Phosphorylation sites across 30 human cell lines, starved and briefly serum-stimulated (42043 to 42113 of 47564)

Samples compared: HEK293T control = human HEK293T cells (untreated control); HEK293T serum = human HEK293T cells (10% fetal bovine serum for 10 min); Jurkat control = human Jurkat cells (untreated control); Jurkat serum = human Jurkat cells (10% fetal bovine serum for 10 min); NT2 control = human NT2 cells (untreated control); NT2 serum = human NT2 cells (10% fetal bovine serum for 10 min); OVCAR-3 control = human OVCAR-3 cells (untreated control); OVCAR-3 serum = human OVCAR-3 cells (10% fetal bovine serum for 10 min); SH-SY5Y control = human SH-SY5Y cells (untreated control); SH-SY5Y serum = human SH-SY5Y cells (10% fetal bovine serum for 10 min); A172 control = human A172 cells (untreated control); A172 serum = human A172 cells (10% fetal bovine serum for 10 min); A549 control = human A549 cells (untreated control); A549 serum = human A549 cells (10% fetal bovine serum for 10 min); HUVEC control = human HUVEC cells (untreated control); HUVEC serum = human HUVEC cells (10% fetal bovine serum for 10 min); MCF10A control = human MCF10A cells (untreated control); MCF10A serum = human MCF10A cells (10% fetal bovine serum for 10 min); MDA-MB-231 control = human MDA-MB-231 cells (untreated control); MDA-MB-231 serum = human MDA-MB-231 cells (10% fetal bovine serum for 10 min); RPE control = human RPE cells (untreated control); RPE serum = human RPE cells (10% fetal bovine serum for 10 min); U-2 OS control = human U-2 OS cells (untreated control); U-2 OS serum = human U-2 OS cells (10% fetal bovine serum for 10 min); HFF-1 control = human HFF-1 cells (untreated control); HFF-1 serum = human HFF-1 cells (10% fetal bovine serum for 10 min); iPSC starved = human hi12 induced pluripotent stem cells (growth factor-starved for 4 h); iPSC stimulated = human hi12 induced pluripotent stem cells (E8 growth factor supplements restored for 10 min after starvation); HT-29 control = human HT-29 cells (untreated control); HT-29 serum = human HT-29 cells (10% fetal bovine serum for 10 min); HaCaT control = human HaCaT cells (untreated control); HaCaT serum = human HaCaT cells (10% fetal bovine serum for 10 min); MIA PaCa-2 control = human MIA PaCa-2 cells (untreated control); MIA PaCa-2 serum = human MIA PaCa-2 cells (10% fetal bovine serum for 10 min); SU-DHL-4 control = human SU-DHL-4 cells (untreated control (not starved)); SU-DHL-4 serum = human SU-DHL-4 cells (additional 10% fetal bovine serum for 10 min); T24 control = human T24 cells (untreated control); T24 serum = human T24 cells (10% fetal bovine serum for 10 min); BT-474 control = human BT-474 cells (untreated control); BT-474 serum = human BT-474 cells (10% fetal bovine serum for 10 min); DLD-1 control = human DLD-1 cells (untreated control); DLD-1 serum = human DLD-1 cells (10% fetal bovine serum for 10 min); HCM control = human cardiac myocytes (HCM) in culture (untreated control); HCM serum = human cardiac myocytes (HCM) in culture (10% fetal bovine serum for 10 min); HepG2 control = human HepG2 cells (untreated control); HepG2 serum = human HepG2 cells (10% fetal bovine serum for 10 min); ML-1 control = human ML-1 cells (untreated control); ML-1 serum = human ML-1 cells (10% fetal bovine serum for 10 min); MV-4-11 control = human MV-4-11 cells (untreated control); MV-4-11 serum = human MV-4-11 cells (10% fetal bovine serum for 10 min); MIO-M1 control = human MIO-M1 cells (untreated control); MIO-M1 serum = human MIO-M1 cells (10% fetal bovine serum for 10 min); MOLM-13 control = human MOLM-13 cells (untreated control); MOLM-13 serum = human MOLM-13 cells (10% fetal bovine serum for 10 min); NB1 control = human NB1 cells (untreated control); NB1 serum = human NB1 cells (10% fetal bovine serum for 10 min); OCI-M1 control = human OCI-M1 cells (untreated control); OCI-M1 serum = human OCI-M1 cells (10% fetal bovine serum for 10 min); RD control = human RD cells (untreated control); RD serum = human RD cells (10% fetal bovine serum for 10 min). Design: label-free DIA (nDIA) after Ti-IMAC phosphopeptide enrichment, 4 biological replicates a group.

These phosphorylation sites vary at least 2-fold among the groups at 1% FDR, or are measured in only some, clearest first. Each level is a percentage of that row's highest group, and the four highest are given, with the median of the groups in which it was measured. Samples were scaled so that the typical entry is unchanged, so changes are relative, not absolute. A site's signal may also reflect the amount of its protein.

{"gene": "AHNAK2", "site": "S38", "accession": "Q8IVF2", "name": "Protein AHNAK2", "levels": "A172 serum (100), RPE serum (48), MIA PaCa-2 control (35), U-2 OS serum (34), median of 10 (21)"}
{"gene": "MCM6", "site": "S507", "accession": "Q14566", "name": "DNA replication licensing factor MCM6", "levels": "MOLM-13 control (100), MOLM-13 serum (9)"}
{"gene": "TBK1", "site": "S518", "accession": "Q9UHD2", "name": "Serine/threonine-protein kinase TBK1", "levels": "RD serum (100), RD control (34), SH-SY5Y serum (21), SH-SY5Y control (7)"}
{"gene": "ACBD6", "site": "T82", "accession": "Q9BR61", "name": "Acyl-CoA-binding domain-containing protein 6", "levels": "OCI-M1 serum (100), OCI-M1 control (24), MV-4-11 serum (11), MV-4-11 control (5)"}
{"gene": "CTNNA1", "site": "S268", "accession": "P35221", "name": "Catenin alpha-1", "levels": "OVCAR-3 control (100), HaCaT control (86), HaCaT serum (73), OVCAR-3 serum (67), median of 8 (62)"}
{"gene": "PLEKHO2", "site": "T199", "accession": "Q8TD55", "name": "Pleckstrin homology domain-containing family O member 2", "levels": "HFF-1 serum (100), HFF-1 control (6)"}
{"gene": "AFF1", "site": "Y293", "accession": "P51825", "name": "AF4/FMR2 family member 1", "levels": "HaCaT serum (100), HaCaT control (19), A172 control (9), A172 serum (3)"}
{"gene": "ZNF490", "site": "S118", "accession": "Q9ULM2", "name": "Zinc finger protein 490", "levels": "MV-4-11 control (100), MV-4-11 serum (98), MOLM-13 control (22), MOLM-13 serum (18)"}
{"gene": "TLN1", "site": "S658", "accession": "Q9Y490", "name": "Talin-1", "levels": "U-2 OS serum (100), U-2 OS control (75), HUVEC serum (54), HUVEC control (37), median of 6 (37)"}
{"gene": "NCAPH2", "site": "S282", "accession": "Q6IBW4", "name": "Condensin-2 complex subunit H2", "levels": "U-2 OS serum (100), OVCAR-3 serum (76), T24 serum (57), OVCAR-3 control (42), median of 8 (29)"}
{"gene": "WDR11", "site": "S195", "accession": "Q9BZH6", "name": "WD repeat-containing protein 11", "levels": "HaCaT control (100), MDA-MB-231 control (97), MDA-MB-231 serum (9), HaCaT serum (6)"}
{"gene": "PDE1C", "site": "S472", "accession": "Q14123", "name": "Dual specificity calcium/calmodulin-dependent 3',5'-cyclic nucleotide phosphodiesterase 1C", "levels": "MIO-M1 serum (100), HCM serum (72), MIO-M1 control (48), ML-1 serum (23), median of 6 (23)"}
{"gene": "FAT1", "site": "S4357", "accession": "Q14517", "name": "Protocadherin Fat 1", "levels": "DLD-1 serum (100), OVCAR-3 serum (10), DLD-1 control (7), OVCAR-3 control (4)"}
{"gene": "SLC7A3", "site": "T18", "accession": "Q8WY07", "name": "Cationic amino acid transporter 3", "levels": "iPSC stimulated (100), iPSC starved (79), NT2 serum (16), NT2 control (16)"}
{"gene": "ADAM19", "site": "S747", "accession": "Q9H013", "name": "Disintegrin and metalloproteinase domain-containing protein 19", "levels": "RPE serum (100), U-2 OS serum (32), U-2 OS control (7), RPE control (5)"}
{"gene": "PUS7", "site": "S66", "accession": "Q96PZ0", "name": "Pseudouridylate synthase 7 homolog", "levels": "SH-SY5Y serum (100), SH-SY5Y control (57), RD control (45), RD serum (45), median of 6 (45)"}
{"gene": "LIMA1", "site": "S343", "accession": "Q9UHB6", "name": "LIM domain and actin-binding protein 1", "levels": "T24 control (100), SU-DHL-4 control (94), T24 serum (80), SU-DHL-4 serum (75), median of 8 (63)"}
{"gene": "GSDMD", "site": "T190", "accession": "P57764", "name": "Gasdermin-D", "levels": "HFF-1 control (100), A549 control (24), HCM control (8), HFF-1 serum (5), median of 6 (5)"}
{"gene": "PLEC", "site": "S1035", "accession": "Q15149", "name": "Plectin", "levels": "MV-4-11 serum (100), MV-4-11 control (85), MOLM-13 serum (63), MCF10A control (55), median of 6 (55)"}
{"gene": "USP54", "site": "Y1604", "accession": "Q70EL1", "name": "Ubiquitin carboxyl-terminal hydrolase 54", "levels": "RPE control (100), HaCaT control (51), HaCaT serum (38), SH-SY5Y serum (34), median of 10 (31)"}
{"gene": "FASTKD2", "site": "S621", "accession": "Q9NYY8", "name": "FAST kinase domain-containing protein 2, mitochondrial", "levels": "HepG2 control (100), NT2 control (89), HepG2 serum (59), BT-474 serum (27), median of 8 (18)"}
{"gene": "TSPYL4", "site": "S206", "accession": "Q9UJ04", "name": "Testis-specific Y-encoded-like protein 4", "levels": "U-2 OS serum (100), U-2 OS control (5)"}
{"gene": "CAMTA2", "site": "S310", "accession": "O94983", "name": "Calmodulin-binding transcription activator 2", "levels": "MDA-MB-231 serum (100), MDA-MB-231 control (76), RPE control (26), RPE serum (4)"}
{"gene": "ZNF740", "site": "S70", "accession": "Q8NDX6", "name": "Zinc finger protein 740", "levels": "SU-DHL-4 serum (100), SU-DHL-4 control (74), T24 serum (27), SH-SY5Y control (22), median of 8 (13)"}
{"gene": "EHBP1", "site": "S578", "accession": "Q8NDI1", "name": "EH domain-binding protein 1", "levels": "T24 serum (100), MIA PaCa-2 control (66), MCF10A serum (54), HaCaT serum (45), median of 18 (22)"}
{"gene": "VARS1", "site": "Y280", "accession": "P26640", "name": "Valine--tRNA ligase", "levels": "MV-4-11 serum (100), HUVEC serum (77), A549 control (33), HUVEC control (31), median of 8 (29)"}
{"gene": "SAP18", "site": "T138", "accession": "O00422", "name": "Histone deacetylase complex subunit SAP18", "levels": "Jurkat serum (100), OCI-M1 serum (31), OCI-M1 control (26), SU-DHL-4 serum (24), median of 12 (20)"}
{"gene": "HELZ", "site": "S1177", "accession": "P42694", "name": "Probable helicase with zinc finger domain", "levels": "MCF10A control (100), SH-SY5Y serum (99), iPSC starved (79), MIO-M1 control (65), median of 16 (50)"}
{"gene": "MCPH1", "site": "S548", "accession": "Q8NEM0", "name": "Microcephalin", "levels": "MOLM-13 serum (100), MOLM-13 control (81), Jurkat serum (71), OCI-M1 control (59), median of 8 (57)"}
{"gene": "DLC1", "site": "Y801", "accession": "Q96QB1", "name": "Rho GTPase-activating protein 7", "levels": "HFF-1 serum (100), T24 serum (87), A172 control (43), A172 serum (35), median of 10 (23)"}
{"gene": "GOLGB1", "site": "S2589", "accession": "Q14789", "name": "Golgin subfamily B member 1", "levels": "HepG2 serum (100), HepG2 control (5)"}
{"gene": "TMEM192", "site": "S261", "accession": "Q8IY95", "name": "Transmembrane protein 192", "levels": "OCI-M1 control (100), OCI-M1 serum (52), HepG2 control (28), NB1 control (24), median of 6 (24)"}
{"gene": "NFIB", "site": "T314", "accession": "O00712", "name": "Nuclear factor 1 B-type", "levels": "RD control (100), RD serum (5)"}
{"gene": "IWS1", "site": "S554", "accession": "Q96ST2", "name": "Protein IWS1 homolog", "levels": "iPSC stimulated (100), A172 serum (83), HepG2 control (77), A172 control (65), median of 24 (29)"}
{"gene": "MYO1C", "site": "S536", "accession": "O00159", "name": "Unconventional myosin-Ic", "levels": "OVCAR-3 serum (100), OVCAR-3 control (70), HEK293T control (35), HEK293T serum (14)"}
{"gene": "METTL13", "site": "T662", "accession": "Q8N6R0", "name": "eEF1A lysine and N-terminal methyltransferase", "levels": "NB1 control (100), NB1 serum (84), OCI-M1 control (75), MOLM-13 serum (56), median of 14 (28)"}
{"gene": "KLF13", "site": "T43", "accession": "Q9Y2Y9", "name": "Krueppel-like factor 13", "levels": "MV-4-11 serum (100), MV-4-11 control (55), NB1 control (30), NB1 serum (30), median of 10 (13)"}
{"gene": "INKA2", "site": "T265", "accession": "Q9NTI7", "name": "PAK4-inhibitor INKA2", "levels": "HCM serum (100), HCM control (65), RD serum (15), RD control (12)"}
{"gene": "BLTP3B", "site": "Y772", "accession": "A0JNW5", "name": "Bridge-like lipid transfer protein family member 3B", "levels": "MOLM-13 serum (100), MOLM-13 control (3)"}
{"gene": "STARD10", "site": "S253", "accession": "Q9Y365", "name": "START domain-containing protein 10", "levels": "A172 serum (100), A172 control (37), MIA PaCa-2 control (29), MIA PaCa-2 serum (4)"}
{"gene": "N4BP1", "site": "T721", "accession": "O75113", "name": "NEDD4-binding protein 1", "levels": "HCM control (100), HCM serum (95), HFF-1 control (82), HFF-1 serum (70), median of 10 (52)"}
{"gene": "PTK2B", "site": "T15", "accession": "Q14289", "name": "Protein-tyrosine kinase 2-beta", "levels": "SU-DHL-4 control (100), SU-DHL-4 serum (90), MV-4-11 serum (12), MV-4-11 control (10)"}
{"gene": "PIK3AP1", "site": "S213", "accession": "Q6ZUJ8", "name": "Phosphoinositide 3-kinase adapter protein 1", "levels": "MOLM-13 serum (100), MOLM-13 control (86), SU-DHL-4 serum (38), SU-DHL-4 control (29), median of 6 (29)"}
{"gene": "NECTIN3", "site": "Y466", "accession": "Q9NQS3", "name": "Nectin-3", "levels": "HFF-1 serum (100), HFF-1 control (43), HepG2 serum (31), HepG2 control (6)"}
{"gene": "RBL2", "site": "Y1037", "accession": "Q08999", "name": "Retinoblastoma-like protein 2", "levels": "SH-SY5Y serum (100), HT-29 serum (73), OVCAR-3 serum (40), OVCAR-3 control (35), median of 16 (23)"}
{"gene": "USP47", "site": "Y169", "accession": "Q96K76", "name": "Ubiquitin carboxyl-terminal hydrolase 47", "levels": "U-2 OS serum (100), MDA-MB-231 control (24), MV-4-11 control (17), U-2 OS control (10), median of 6 (10)"}
{"gene": "APOBR", "site": "S458", "accession": "Q0VD83", "name": "Apolipoprotein B receptor", "levels": "MOLM-13 control (100), MOLM-13 serum (75), MV-4-11 serum (36), MV-4-11 control (34), median of 6 (34)"}
{"gene": "PEBP1", "site": "T51", "accession": "P30086", "name": "Phosphatidylethanolamine-binding protein 1", "levels": "HaCaT serum (100), HaCaT control (7)"}
{"gene": "KIF1A", "site": "S419", "accession": "Q12756", "name": "Kinesin-like protein KIF1A", "levels": "iPSC starved (100), iPSC stimulated (86), BT-474 serum (68), NB1 control (56), median of 10 (46)"}
{"gene": "APBA1", "site": "Y238", "accession": "Q02410", "name": "Amyloid-beta A4 precursor protein-binding family A member 1", "levels": "SH-SY5Y serum (100), SH-SY5Y control (46), Jurkat control (13), Jurkat serum (8)"}
{"gene": "ABCC1", "site": "S916", "accession": "P33527", "name": "Multidrug resistance-associated protein 1", "levels": "MCF10A serum (100), A549 control (94), HEK293T serum (83), HEK293T control (46), median of 6 (46)"}
{"gene": "WIPF1", "site": "T218", "accession": "O43516", "name": "WAS/WASL-interacting protein family member 1", "levels": "A549 control (100), SH-SY5Y control (70), SH-SY5Y serum (51), A172 control (37), median of 12 (17)"}
{"gene": "RBL2", "site": "Y670", "accession": "Q08999", "name": "Retinoblastoma-like protein 2", "levels": "HCM serum (100), HCM control (70), HFF-1 control (62), HFF-1 serum (4)"}
{"gene": "ATP9B", "site": "T521", "accession": "O43861", "name": "Probable phospholipid-transporting ATPase IIB", "levels": "MDA-MB-231 control (100), MOLM-13 control (92), MDA-MB-231 serum (70), iPSC stimulated (46), median of 6 (46)"}
{"gene": "RNF40", "site": "T419", "accession": "O75150", "name": "E3 ubiquitin-protein ligase BRE1B", "levels": "HFF-1 serum (100), RD serum (64), HFF-1 control (61), T24 serum (31), median of 8 (24)"}
{"gene": "IRF1", "site": "S317", "accession": "P10914", "name": "Interferon regulatory factor 1", "levels": "T24 control (100), T24 serum (57), OCI-M1 control (11), OCI-M1 serum (9)"}
{"gene": "NR3C1", "site": "Y393", "accession": "P04150", "name": "Glucocorticoid receptor", "levels": "MCF10A control (100), MCF10A serum (55), SU-DHL-4 serum (20), SU-DHL-4 control (14), median of 6 (14)"}
{"gene": "RAD50", "site": "S640", "accession": "Q92878", "name": "DNA repair protein RAD50", "levels": "SH-SY5Y control (100), RD control (98), MIO-M1 control (85), RD serum (74), median of 16 (35)"}
{"gene": "AKAP9", "site": "S1570", "accession": "Q99996", "name": "A-kinase anchor protein 9", "levels": "OVCAR-3 control (100), HepG2 serum (75), ML-1 control (51), HepG2 control (32), median of 6 (32)"}
{"gene": "ZNF397", "site": "S382", "accession": "Q8NF99", "name": "Zinc finger protein 397", "levels": "BT-474 control (100), BT-474 serum (78), iPSC stimulated (35), iPSC starved (19), median of 6 (19)"}
{"gene": "BCLAF1", "site": "S604", "accession": "Q9NYF8", "name": "Bcl-2-associated transcription factor 1", "levels": "MOLM-13 control (100), MOLM-13 serum (84), MDA-MB-231 control (26), SH-SY5Y control (19), median of 6 (19)"}
{"gene": "CEP162", "site": "S474", "accession": "Q5TB80", "name": "Centrosomal protein of 162 kDa", "levels": "OVCAR-3 serum (100), OVCAR-3 control (10)"}
{"gene": "FAM83B", "site": "S914", "accession": "Q5T0W9", "name": "Protein FAM83B", "levels": "DLD-1 serum (100), DLD-1 control (7)"}
{"gene": "FOXJ2", "site": "S43", "accession": "Q9P0K8", "name": "Forkhead box protein J2", "levels": "OCI-M1 serum (100), OCI-M1 control (91), MOLM-13 serum (85), SU-DHL-4 control (77), median of 22 (45)"}
{"gene": "FAM114A1", "site": "S200", "accession": "Q8IWE2", "name": "Protein NOXP20", "levels": "T24 serum (100), T24 control (7)"}
{"gene": "HDAC5", "site": "S225", "accession": "Q9UQL6", "name": "Histone deacetylase 5", "levels": "MV-4-11 serum (100), MV-4-11 control (39), NB1 serum (24), NB1 control (17), median of 6 (17)"}
{"gene": "NCOA3", "site": "S32", "accession": "Q9Y6Q9", "name": "Nuclear receptor coactivator 3", "levels": "OCI-M1 control (100), BT-474 serum (21), BT-474 control (17), OCI-M1 serum (4)"}
{"gene": "RICTOR", "site": "S1101", "accession": "Q6R327", "name": "Rapamycin-insensitive companion of mTOR", "levels": "HCM serum (100), T24 control (81), ML-1 serum (65), T24 serum (62), median of 10 (52)"}
{"gene": "SCYL1", "site": "S462", "accession": "Q96KG9", "name": "N-terminal kinase-like protein", "levels": "HCM control (100), HCM serum (73), MIO-M1 control (54), MIO-M1 serum (32), median of 6 (32)"}
{"gene": "C11orf96", "site": "T59", "accession": "Q7Z7L8", "name": "Uncharacterized protein C11orf96", "levels": "OCI-M1 serum (100), HEK293T control (86), OCI-M1 control (85), HEK293T serum (5)"}
{"gene": "TLCD2", "site": "S229", "accession": "A6NGC4", "name": "TLC domain-containing protein 2", "levels": "T24 control (100), HUVEC serum (79), BT-474 control (67), BT-474 serum (57), median of 8 (15)"}